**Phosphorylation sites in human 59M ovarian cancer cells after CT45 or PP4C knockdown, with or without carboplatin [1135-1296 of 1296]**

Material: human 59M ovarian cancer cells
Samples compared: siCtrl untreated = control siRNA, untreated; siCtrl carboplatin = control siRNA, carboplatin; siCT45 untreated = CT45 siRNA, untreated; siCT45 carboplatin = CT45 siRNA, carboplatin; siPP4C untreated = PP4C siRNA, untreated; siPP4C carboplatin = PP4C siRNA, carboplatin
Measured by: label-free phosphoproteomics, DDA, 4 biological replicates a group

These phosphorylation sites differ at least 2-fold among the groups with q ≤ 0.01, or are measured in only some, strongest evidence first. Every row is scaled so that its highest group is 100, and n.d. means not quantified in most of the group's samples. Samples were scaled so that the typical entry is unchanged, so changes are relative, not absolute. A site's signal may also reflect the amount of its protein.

gene,site,protein_id,name,siCtrl untreated,siCtrl carboplatin,siCT45 untreated,siCT45 carboplatin,siPP4C untreated,siPP4C carboplatin
AHNAK2,S332,Q8IVF2,Protein AHNAK2,n.d.,51,n.d.,42,76,100
SMARCA4,S699,P51532,SWI/SNF-related matrix-associated actin-dependent regulator of chromatin subfamily A member 4,76,100,65,76,41,72
ATP2B1,T1165,P20020,Plasma membrane calcium-transporting ATPase 1,81,80,47,46,100,59
C2CD5,S307,Q86YS7,C2 domain-containing protein 5,67,57,100,92,44,n.d.
PRKAR1A,S77,P10644,cAMP-dependent protein kinase type I-alpha regulatory subunit,52,44,70,100,64,62
PHAX,S14 and/or S16,Q9H814,Phosphorylated adapter RNA export protein,89,85,49,100,42,67
LIMA1,S609,Q9UHB6,LIM domain and actin-binding protein 1,100,85,55,n.d.,84,46
ZMYM4,T107 and/or S110,Q5VZL5,Zinc finger MYM-type protein 4,97,60,100,n.d.,71,40
MAPT,T548 and/or S552,P10636,Microtubule-associated protein tau,69,75,49,61,100,70
TOR1AIP1,S315,Q5JTV8,Torsin-1A-interacting protein 1,77,54,68,n.d.,100,40
VIM,T426,P08670,Vimentin,85,100,51,48,69,57
SSBP3,S347,Q9BWW4,Single-stranded DNA-binding protein 3,82,100,47,71,69,62
BCL3,S41,P20749,B-cell lymphoma 3 protein,100,80,46,66,80,85
DCP1A,S315 and/or S319,Q9NPI6,mRNA-decapping enzyme 1A,98,100,41,71,59,69
PKN1,S559,Q16512,Serine/threonine-protein kinase N1,48,n.d.,82,100,69,82
ANKLE2,S919,Q86XL3,Ankyrin repeat and LEM domain-containing protein 2,63,46,100,56,76,46
BCL2L13,T374,Q9BXK5,Bcl-2-like protein 13,100,82,57,46,50,54
CLASP1,S714,Q7Z460,CLIP-associating protein 1,49,53,60,82,60,100
DSP,S22,P15924,Desmoplakin,76,100,56,45,55,48
CDK16/CDK17,T175 and/or Y176,Q00536,Cyclin-dependent kinase 16,43,56,42,n.d.,77,100
NBN,S432,O60934,Nibrin,72,79,49,64,97,100
USP24,S2047,Q9UPU5,Ubiquitin carboxyl-terminal hydrolase 24,100,84,69,48,67,60
MAGI1,S1361,Q96QZ7,"Membrane-associated guanylate kinase, WW and PDZ domain-containing protein 1",100,80,41,n.d.,86,98
DENND5A,T1079,Q6IQ26,DENN domain-containing protein 5A,98,100,41,53,71,89
RBM5,S624,P52756,RNA-binding protein 5,100,86,46,54,69,91
ARHGAP21,S477,Q5T5U3,Rho GTPase-activating protein 21,82,78,96,46,100,100
TOMM34,S186,Q15785,Mitochondrial import receptor subunit TOM34,100,57,78,49,49,54
U2AF2,S79,P26368,Splicing factor U2AF 65 kDa subunit,45,95,43,49,100,64
KIF20A,S825,O95235,Kinesin-like protein KIF20A,80,100,64,48,87,80
ARHGAP5,S1173,Q13017,Rho GTPase-activating protein 5,85,42,100,70,67,59
AMIGO2,S511,Q86SJ2,Amphoterin-induced protein 2,74,100,45,n.d.,52,47
NFKB2,S222,Q00653,Nuclear factor NF-kappa-B p100 subunit,100,68,53,49,55,48
EXOC1,S470,Q9NV70,Exocyst complex component 1,73,51,100,78,48,58
NDRG1,S336,Q92597,Protein NDRG1,54,45,100,80,85,66
SNTB1,S389,Q13884,Beta-1-syntrophin,100,74,69,48,77,50
DDX51,S83,Q8N8A6,ATP-dependent RNA helicase DDX51,75,79,48,69,100,83
OFD1,S669,O75665,Centriole and centriolar satellite protein OFD1,53,59,43,52,55,100
STX7,S129,O15400,Syntaxin-7,81,77,100,88,49,58
RFTN1,S199,Q14699,Raftlin,90,100,44,46,82,97
DKC1,S451,O60832,H/ACA ribonucleoprotein complex subunit DKC1,44,51,70,100,62,64
USP47,S933,Q96K76,Ubiquitin carboxyl-terminal hydrolase 47,94,100,44,84,69,53
EIF4B,S422,P23588,Eukaryotic translation initiation factor 4B,50,42,78,100,98,78
MTCL1,T1417 and/or S1421,Q9Y4B5,Microtubule cross-linking factor 1,90,100,45,62,70,76
EIF4EBP1,T37,Q13541,Eukaryotic translation initiation factor 4E-binding protein 1,73,77,47,80,100,83
RRBP1,T225,Q9P2E9,Ribosome-binding protein 1,100,50,n.d.,n.d.,n.d.,n.d.
BCL6,S333,P41182,B-cell lymphoma 6 protein,99,100,59,43,84,99
SIPA1L3,S1550,O60292,Signal-induced proliferation-associated 1-like protein 3,58,43,100,n.d.,42,n.d.
EPS15L1,S697,Q9UBC2,Epidermal growth factor receptor substrate 15-like 1,44,100,42,66,94,81
PHF14,T287,O94880,PHD finger protein 14,66,61,100,75,88,48
NCOR2,S1479,Q9Y618,Nuclear receptor corepressor 2,100,n.d.,63,42,79,74
EIF4EBP1,T46,Q13541,Eukaryotic translation initiation factor 4E-binding protein 1,73,77,47,80,100,83
LIMA1,S365,Q9UHB6,LIM domain and actin-binding protein 1,88,100,60,44,60,81
DNAJC5,S15,Q9H3Z4,DnaJ homolog subfamily C member 5,100,100,52,50,54,48
TNFAIP2,S2 and/or S5,Q03169,Tumor necrosis factor alpha-induced protein 2,48,62,43,65,44,100
NRBP1,S2,Q9UHY1,Nuclear receptor-binding protein,100,97,93,91,43,45
ARID4B,S790 and/or T793,Q4LE39,AT-rich interactive domain-containing protein 4B,83,97,48,87,75,100
TCEA1,S100,P23193,Transcription elongation factor A protein 1,71,76,48,81,100,84
MIER1,S377,Q8N108,Mesoderm induction early response protein 1,77,100,54,47,70,55
DBN1,S7,Q16643,Drebrin,100,n.d.,100,n.d.,n.d.,45
RNF213,S217,Q63HN8,E3 ubiquitin-protein ligase RNF213,51,73,47,54,71,100
MYEF2,S17,Q9P2K5,Myelin expression factor 2,100,89,70,49,87,67
ARHGEF12,S337,Q9NZN5,Rho guanine nucleotide exchange factor 12,86,95,88,100,45,70
SRSF5,S227,Q13243,Serine/arginine-rich splicing factor 5,46,56,100,91,47,61
ADD3,S681,Q9UEY8,Gamma-adducin,52,45,72,100,52,81
GLCCI1,S108,Q86VQ1,Glucocorticoid-induced transcript 1 protein,67,100,59,86,45,n.d.
CTR9,S941 and/or S943,Q6PD62,RNA polymerase-associated protein CTR9 homolog,45,55,71,100,73,81
MYO18A,S2002,Q92614,Unconventional myosin-XVIIIa,85,59,100,49,71,59
TNK1,S502,Q13470,Non-receptor tyrosine-protein kinase TNK1,93,100,65,95,54,48
MAGED2,S191,Q9UNF1,Melanoma-associated antigen D2,47,n.d.,53,100,45,n.d.
EIF4B,S504,P23588,Eukaryotic translation initiation factor 4B,86,53,100,47,77,43
GLCCI1,S105,Q86VQ1,Glucocorticoid-induced transcript 1 protein,67,100,68,86,45,n.d.
AKAP13,T1943,Q12802,A-kinase anchor protein 13,70,n.d.,49,100,83,92
IRF2BPL,S337,Q9H1B7,Probable E3 ubiquitin-protein ligase IRF2BPL,47,n.d.,59,54,100,99
CHTF18,S73,Q8WVB6,Chromosome transmission fidelity protein 18 homolog,n.d.,51,61,100,49,87
RAB23,S186,Q9ULC3,Ras-related protein Rab-23,100,70,100,49,53,n.d.
DNAJC1,S430,Q96KC8,DnaJ homolog subfamily C member 1,49,47,74,100,79,60
MICALL1,S486,Q8N3F8,MICAL-like protein 1,46,57,52,53,96,100
DST,S2933,Q03001,Dystonin,47,n.d.,85,86,100,78
SYMPK,S1259,Q92797,Symplekin,99,100,48,62,65,85
GIT1,S592,Q9Y2X7,ARF GTPase-activating protein GIT1,73,89,100,70,46,75
HNRNPA1,S365,P09651,Heterogeneous nuclear ribonucleoprotein A1,100,77,49,78,94,84
SH3BP2,S225,P78314,SH3 domain-binding protein 2,84,100,45,59,76,65
MKI67,S357,P46013,Proliferation marker protein Ki-67,53,100,45,79,77,89
TPD52L1,S149,Q16890,Tumor protein D53,46,100,n.d.,n.d.,n.d.,n.d.
RIPOR1,S22,Q6ZS17,Rho family-interacting cell polarization regulator 1,100,84,72,45,65,44
TUBA1C/TUBA1B,S48,Q9BQE3,Tubulin alpha-1C chain,66,49,67,69,100,55
RUBCN,S413 and/or S416,Q92622,Run domain Beclin-1-interacting and cysteine-rich domain-containing protein,52,45,100,n.d.,n.d.,n.d.
HECW2,S48,Q9P2P5,E3 ubiquitin-protein ligase HECW2,95,99,69,48,100,76
RAD23B,S160,P54727,UV excision repair protein RAD23 homolog B,100,91,56,50,60,70
IRS2,S388 and/or S391,Q9Y4H2,Insulin receptor substrate 2,62,58,100,75,51,45
SRRM2,T476,Q9UQ35,Serine/arginine repetitive matrix protein 2,44,54,100,n.d.,n.d.,n.d.
SHTN1,S461,A0MZ66,Shootin-1,88,45,100,n.d.,n.d.,n.d.
MAP4,S983,P27816,Microtubule-associated protein 4,56,70,45,47,100,83
FMNL3,S174,Q8IVF7,Formin-like protein 3,86,100,48,57,74,60
MRE11,S678,P49959,Double-strand break repair protein MRE11,n.d.,100,n.d.,45,64,n.d.
FAM120A,S383,Q9NZB2,Constitutive coactivator of PPAR-gamma-like protein 1,73,100,44,73,97,82
FOXJ2,S164,Q9P0K8,Forkhead box protein J2,47,77,65,96,68,100
SRRM1,S260,Q8IYB3,Serine/arginine repetitive matrix protein 1,100,99,66,47,68,51
RBM39,S127 and/or S129,Q14498,RNA-binding protein 39,45,48,78,100,85,48
TCOF1,S1410,Q13428,Treacle protein,53,72,58,89,48,100
IL1RAP,S557,Q9NPH3,Interleukin-1 receptor accessory protein,45,53,55,70,87,100
PRP4K,S366 and/or S368,Q13523,Serine/threonine-protein kinase PRP4 homolog,55,50,100,86,58,49
MCM6,S762,Q14566,DNA replication licensing factor MCM6,49,66,59,91,66,100
ADGRL2,S1430,O95490,Adhesion G protein-coupled receptor L2,100,84,54,55,75,48
TCOF1,T1358,Q13428,Treacle protein,62,48,100,64,60,51
PIMREG,S135,Q9BSJ6,Protein PIMREG,75,n.d.,100,93,n.d.,45
CLASP1,T656,Q7Z460,CLIP-associating protein 1,48,54,87,n.d.,100,82
ADD2,S592,P35612,Beta-adducin,74,100,47,47,80,81
RBM10,S801 and/or S803,A0A0A0MR66,RNA-binding protein 10,45,51,49,100,55,62
SRRM2,S1842 and/or T1844,Q9UQ35,Serine/arginine repetitive matrix protein 2,45,66,72,100,73,70
SRRM2,S2042,Q9UQ35,Serine/arginine repetitive matrix protein 2,46,n.d.,100,n.d.,n.d.,n.d.
RNASEH1,S74,O60930,Ribonuclease H1,48,50,73,74,100,84
SGO1,S256,Q5FBB7,Shugoshin 1,57,76,50,66,84,100
SRRM2,S1439,Q9UQ35,Serine/arginine repetitive matrix protein 2,n.d.,50,n.d.,95,n.d.,100
RBM15,S257 and/or S259,Q96T37,RNA-binding protein 15,67,48,100,74,66,58
NDRG1,S333,Q92597,Protein NDRG1,53,48,100,82,80,67
TP53BP1,S834,Q12888,TP53-binding protein 1,48,63,63,84,66,100
KIAA1143,S50,Q96AT1,Uncharacterized protein KIAA1143,88,81,48,75,100,86
NOP58,S514,Q9Y2X3,Nucleolar protein 58,55,65,48,81,88,100
CEP170,S838,Q5SW79,Centrosomal protein of 170 kDa,97,100,81,46,89,68
MAP4,S928,P27816,Microtubule-associated protein 4,99,100,52,49,58,54
PAK4,S148,O96013,Serine/threonine-protein kinase PAK 4,59,92,48,54,100,80
CCDC6,S240,Q16204,Coiled-coil domain-containing protein 6,49,75,61,100,81,94
SYTL2,S154,Q9HCH5,Synaptotagmin-like protein 2,52,84,56,100,50,53
NELFE,S115,P18615,Negative elongation factor E,57,60,60,48,100,91
PTPN12,S435,Q05209,Tyrosine-protein phosphatase non-receptor type 12,48,99,63,100,64,75
EXOC7,S250,Q9UPT5,Exocyst complex component 7,80,100,54,47,88,61
SRRM1,S636,Q8IYB3,Serine/arginine repetitive matrix protein 1,47,48,49,100,49,56
MTDH,S146,Q86UE4,Protein LYRIC,49,78,75,84,85,100
ABLIM3,S372,O94929,Actin-binding LIM protein 3,58,48,100,91,65,79
RRP1B,S458,Q14684,Ribosomal RNA processing protein 1 homolog B,100,99,50,n.d.,50,n.d.
RBM6,S362,P78332,RNA-binding protein 6,88,100,75,81,89,49
ESYT2,S739,A0FGR8,Extended synaptotagmin-2,48,71,50,100,70,73
ISCU,S29,Q9H1K1,Iron-sulfur cluster assembly enzyme ISCU,100,96,50,59,58,50
CKAP2,S614,Q8WWK9,Cytoskeleton-associated protein 2,48,100,60,73,91,87
CFL1,T25,P23528,Cofilin-1,100,69,n.d.,49,98,64
F11R,S287,Q9Y624,Junctional adhesion molecule A,47,67,82,89,66,100
FBXO42,S488,Q6P3S6,F-box only protein 42,100,80,50,n.d.,66,69
POLR1A,T357,O95602,DNA-directed RNA polymerase I subunit RPA1,50,n.d.,n.d.,n.d.,87,100
CCDC86,S80,Q9H6F5,Coiled-coil domain-containing protein 86,63,50,71,96,100,78
CCDC6,S244,Q16204,Coiled-coil domain-containing protein 6,50,76,62,100,81,95
SRGAP2,S990,O75044,SLIT-ROBO Rho GTPase-activating protein 2,98,62,100,48,59,53
YEATS2,S447,Q9ULM3,YEATS domain-containing protein 2,77,96,49,58,81,100
CLN3,S14,Q13286,Battenin,83,96,100,98,49,75
FERMT2,S339,Q96AC1,Fermitin family homolog 2,87,49,100,77,81,70
SRRM2,S2044 and/or S2046,Q9UQ35,Serine/arginine repetitive matrix protein 2,54,50,90,100,68,69
GPATCH4,S130,Q5T3I0,G patch domain-containing protein 4,90,100,48,n.d.,68,81
BRIP1,S990,Q9BX63,Fanconi anemia group J protein,100,n.d.,98,49,n.d.,81
NME1,S122,P15531,Nucleoside diphosphate kinase A,84,100,68,50,71,59
DNMT1,S154,P26358,DNA (cytosine-5)-methyltransferase 1,62,53,54,48,100,74
SH2B3,S150,Q9UQQ2,SH2B adapter protein 3,98,100,49,59,98,82
WDR70,S638,Q9NW82,WD repeat-containing protein 70,92,100,54,49,83,78
NELFA,S363,Q9H3P2,Negative elongation factor A,85,94,56,50,100,90
DIDO1,S8,Q9BTC0,Death-inducer obliterator 1,100,73,53,50,59,70
PHF14,S290,O94880,PHD finger protein 14,66,61,100,75,88,50
TP53BP1,S222,Q12888,TP53-binding protein 1,80,75,64,49,100,67
HBP1,S430,O60381,HMG box-containing protein 1,52,84,49,76,69,100
SPEN,S2366,Q96T58,Msx2-interacting protein,63,74,50,63,97,100
NUP35,S279,Q8NFH5,Nucleoporin NUP35,52,50,74,100,76,91
SLBP,S20 and/or S23,Q14493,Histone RNA hairpin-binding protein,54,50,n.d.,100,88,93
TUSC1,S150,Q2TAM9,Tumor suppressor candidate gene 1 protein,97,100,50,60,74,60
NDRG1,S362,Q92597,Protein NDRG1,62,50,100,54,85,68